Human SK-N-SH neuroblastoma cell proteome after Japanese encephalitis or West Nile virus infection, with or without mosquito salivary gland extract

SK-N-SH human neuroblastoma cells were mock-infected or infected at MOI 1 for 48 h with Japanese encephalitis virus (genotype 3, strain RP-9) or West Nile virus (strain IS98). Each condition was also run with salivary gland extract from Culex pipiens, a mosquito able to transmit both viruses. Both are neurotropic flaviviruses that cause encephalitis, and mosquito saliva delivered at the bite is thought to be able to enhance flavivirus infection; here, however, the extract did not detectably change replication of either virus, though it altered the infected-cell proteome. Whole-cell protein extracts were compared.

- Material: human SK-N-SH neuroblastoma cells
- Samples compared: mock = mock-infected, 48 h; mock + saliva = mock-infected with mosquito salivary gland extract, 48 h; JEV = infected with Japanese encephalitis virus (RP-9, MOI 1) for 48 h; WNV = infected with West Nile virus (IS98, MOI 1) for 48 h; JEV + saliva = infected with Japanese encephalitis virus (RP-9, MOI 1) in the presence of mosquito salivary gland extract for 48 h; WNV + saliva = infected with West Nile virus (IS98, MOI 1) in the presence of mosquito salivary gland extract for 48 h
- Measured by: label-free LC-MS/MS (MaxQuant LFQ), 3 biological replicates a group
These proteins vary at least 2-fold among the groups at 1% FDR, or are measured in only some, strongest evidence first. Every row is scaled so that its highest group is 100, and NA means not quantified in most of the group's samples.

IFIT1 (Antiviral innate immune response effector IFIT1): mock = 1, mock + saliva = 3, JEV = 90, WNV = 24, JEV + saliva = 100, WNV + saliva = 36; ARSB (Arylsulfatase B): mock = 7, mock + saliva = 7, JEV = 73, WNV = 100, JEV + saliva = 65, WNV + saliva = 78; STAT1 (Signal transducer and activator of transcription 1-alpha/beta): mock = 19, mock + saliva = 22, JEV = 82, WNV = 49, JEV + saliva = 100, WNV + saliva = 55; ISG15 (Ubiquitin-like protein ISG15): mock = 8, mock + saliva = NA, JEV = 93, WNV = 46, JEV + saliva = 100, WNV + saliva = 33; EDIL3 (EGF-like repeat and discoidin I-like domain-containing protein 3): mock = 100, mock + saliva = 90, JEV = 26, WNV = 39, JEV + saliva = 21, WNV + saliva = 22; OAS3 (2'-5'-oligoadenylate synthase 3): mock = 11, mock + saliva = 13, JEV = 100, WNV = 36, JEV + saliva = 98, WNV + saliva = 23; MX1 (Interferon-induced GTP-binding protein Mx1): mock = NA, mock + saliva = 9, JEV = 73, WNV = 12, JEV + saliva = 100, WNV + saliva = 11; COL1A1 (Collagen alpha-1(I) chain): mock = 100, mock + saliva = 77, JEV = 15, WNV = 40, JEV + saliva = 18, WNV + saliva = 40; COL1A2 (Collagen alpha-2(I) chain): mock = 100, mock + saliva = 80, JEV = 18, WNV = 55, JEV + saliva = 16, WNV + saliva = 49; COL3A1 (Collagen alpha-1(III) chain): mock = 100, mock + saliva = 83, JEV = 13, WNV = 41, JEV + saliva = 19, WNV + saliva = 47; PBXIP1 (Pre-B-cell leukemia transcription factor-interacting protein 1): mock = 100, mock + saliva = 80, JEV = 44, WNV = 36, JEV + saliva = 30, WNV + saliva = 27; CTHRC1 (Collagen triple helix repeat-containing protein 1): mock = 100, mock + saliva = 73, JEV = 19, WNV = 39, JEV + saliva = 27, WNV + saliva = 37; SDCBP (Syntenin-1): mock = 100, mock + saliva = 89, JEV = 38, WNV = 46, JEV + saliva = 33, WNV + saliva = 31; PCOLCE (Procollagen C-endopeptidase enhancer 1): mock = 100, mock + saliva = 88, JEV = 36, WNV = 60, JEV + saliva = 36, WNV + saliva = 70; LRP1 (Prolow-density lipoprotein receptor-related protein 1): mock = 100, mock + saliva = 96, JEV = 56, WNV = 42, JEV + saliva = 49, WNV + saliva = 42; FADS2 (Acyl-CoA 6-desaturase): mock = 100, mock + saliva = 96, JEV = 30, WNV = 27, JEV + saliva = 23, WNV + saliva = 19; COL18A1 (Collagen alpha-1(XVIII) chain): mock = 100, mock + saliva = 71, JEV = 25, WNV = 54, JEV + saliva = 25, WNV + saliva = 54; GLG1 (Golgi apparatus protein 1): mock = 100, mock + saliva = 95, JEV = 56, WNV = 43, JEV + saliva = 61, WNV + saliva = 36; UBE2L6 (Ubiquitin/ISG15-conjugating enzyme E2 L6): mock = 30, mock + saliva = 37, JEV = 95, WNV = 41, JEV + saliva = 100, WNV + saliva = 57; SPARC (SPARC): mock = 40, mock + saliva = 34, JEV = 29, WNV = 98, JEV + saliva = 27, WNV + saliva = 100.
SAMHD1 (Deoxynucleoside triphosphate triphosphohydrolase SAMHD1): mock = 37, mock + saliva = 35, JEV = 82, WNV = 52, JEV + saliva = 100, WNV + saliva = 56; CDC42EP3 (Cdc42 effector protein 3): mock = 92, mock + saliva = 100, JEV = 26, WNV = 29, JEV + saliva = 58, WNV + saliva = 31; CAPN5 (Calpain-5): mock = 32, mock + saliva = 31, JEV = 26, WNV = 79, JEV + saliva = 27, WNV + saliva = 100; SLIT2 (Slit homolog 2 protein): mock = 48, mock + saliva = 100, JEV = 31, WNV = 35, JEV + saliva = 31, WNV + saliva = 30; IFIT5 (Interferon-induced protein with tetratricopeptide repeats 5): mock = 32, mock + saliva = 34, JEV = 81, WNV = 61, JEV + saliva = 100, WNV + saliva = 62; PDCD4 (Programmed cell death protein 4): mock = 99, mock + saliva = 100, JEV = 30, WNV = 40, JEV + saliva = 39, WNV + saliva = 46; PLD3 (5'-3' exonuclease PLD3): mock = 97, mock + saliva = 100, JEV = 49, WNV = 41, JEV + saliva = 55, WNV + saliva = 47; OCIAD1 (OCIA domain-containing protein 1): mock = 100, mock + saliva = 97, JEV = 59, WNV = 61, JEV + saliva = 50, WNV + saliva = 52; APP (Amyloid-beta precursor protein): mock = 100, mock + saliva = 75, JEV = 31, WNV = 31, JEV + saliva = 34, WNV + saliva = 35; IFIT3 (Interferon-induced protein with tetratricopeptide repeats 3): mock = NA, mock + saliva = NA, JEV = 90, WNV = 53, JEV + saliva = 100, WNV + saliva = 48; OCIAD2 (OCIA domain-containing protein 2): mock = 95, mock + saliva = 100, JEV = 48, WNV = 57, JEV + saliva = 50, WNV + saliva = 41; ZC3HAV1 (Zinc finger CCCH-type antiviral protein 1): mock = 59, mock + saliva = 49, JEV = 100, WNV = 93, JEV + saliva = 81, WNV + saliva = 83; EIF2AK2 (Interferon-induced, double-stranded RNA-activated protein kinase): mock = 43, mock + saliva = 45, JEV = 100, WNV = 66, JEV + saliva = 94, WNV + saliva = 70; SPATS2L (SPATS2-like protein): mock = 37, mock + saliva = 38, JEV = 100, WNV = 93, JEV + saliva = 92, WNV + saliva = 91; GNS (N-acetylglucosamine-6-sulfatase): mock = 100, mock + saliva = 84, JEV = 56, WNV = 49, JEV + saliva = 57, WNV + saliva = 56; FAM162A (Protein FAM162A): mock = 100, mock + saliva = 85, JEV = 63, WNV = 67, JEV + saliva = 55, WNV + saliva = 45; LAMC1 (Laminin subunit gamma-1): mock = 51, mock + saliva = 43, JEV = 100, WNV = 76, JEV + saliva = 88, WNV + saliva = 78; MTDH (Protein LYRIC): mock = 100, mock + saliva = 86, JEV = 74, WNV = 61, JEV + saliva = 55, WNV + saliva = 39; EHD4 (EH domain-containing protein 4): mock = 43, mock + saliva = 41, JEV = 100, WNV = 70, JEV + saliva = 95, WNV + saliva = 74; YME1L1 (ATP-dependent zinc metalloprotease YME1L1): mock = 92, mock + saliva = 100, JEV = 49, WNV = 70, JEV + saliva = 49, WNV + saliva = 40.
B2M (Beta-2-microglobulin): mock = 46, mock + saliva = 44, JEV = 100, WNV = 64, JEV + saliva = 83, WNV + saliva = 66; SEC62 (Translocation protein SEC62): mock = 94, mock + saliva = 100, JEV = 69, WNV = 68, JEV + saliva = 50, WNV + saliva = 43; SSBP1 (Single-stranded DNA-binding protein, mitochondrial): mock = 41, mock + saliva = 39, JEV = 66, WNV = 41, JEV + saliva = 60, WNV + saliva = 100; UAP1 (UDP-N-acetylhexosamine pyrophosphorylase): mock = 43, mock + saliva = 54, JEV = 78, WNV = 86, JEV + saliva = 78, WNV + saliva = 100; RABEP1 (Rab GTPase-binding effector protein 1): mock = 41, mock + saliva = 43, JEV = 100, WNV = NA, JEV + saliva = NA, WNV + saliva = NA; DNASE2 (Deoxyribonuclease-2-alpha): mock = 98, mock + saliva = 100, JEV = 56, WNV = 48, JEV + saliva = 51, WNV + saliva = 42; PPT1 (Palmitoyl-protein thioesterase 1): mock = 100, mock + saliva = 86, JEV = 60, WNV = 49, JEV + saliva = 59, WNV + saliva = 48; ECE1 (Endothelin-converting enzyme 1): mock = 100, mock + saliva = 72, JEV = 52, WNV = 47, JEV + saliva = 45, WNV + saliva = 43; GPNMB (Transmembrane glycoprotein NMB): mock = 90, mock + saliva = 100, JEV = NA, WNV = NA, JEV + saliva = 44, WNV + saliva = NA; ANXA3 (Annexin A3): mock = 50, mock + saliva = 66, JEV = 69, WNV = 79, JEV + saliva = 83, WNV + saliva = 100; NDUFB1 (NADH dehydrogenase [ubiquinone] 1 beta subcomplex subunit 1): mock = 100, mock + saliva = 74, JEV = 61, WNV = 68, JEV + saliva = 53, WNV + saliva = 46; HAX1 (HCLS1-associated protein X-1): mock = 100, mock + saliva = 63, JEV = 64, WNV = 52, JEV + saliva = 48, WNV + saliva = 45; CPD (Carboxypeptidase D): mock = 97, mock + saliva = 100, JEV = 71, WNV = 51, JEV + saliva = 65, WNV + saliva = 50; PGRMC1 (Membrane-associated progesterone receptor component 1): mock = 91, mock + saliva = 76, JEV = 100, WNV = 92, JEV + saliva = 64, WNV + saliva = 48; PDCL3 (Phosducin-like protein 3): mock = 59, mock + saliva = 60, JEV = 72, WNV = 48, JEV + saliva = 100, WNV + saliva = 80.

Interferon-stimulated proteins such as IFIT1, IFIT3, ISG15, MX1, OAS3 and STAT1 peak in the Japanese encephalitis virus groups and rise less in the West Nile virus groups. IFIT3 is not detected in either mock group. Fibrillar collagens (COL1A1, COL1A2, COL3A1) and collagen-processing proteins such as PCOLCE and CTHRC1 are highest in mock cells and fall with both infections, most strongly with Japanese encephalitis virus; SK-N-SH is a mixed line that includes substrate-adherent, non-neuronal cells, which may contribute much of this matrix.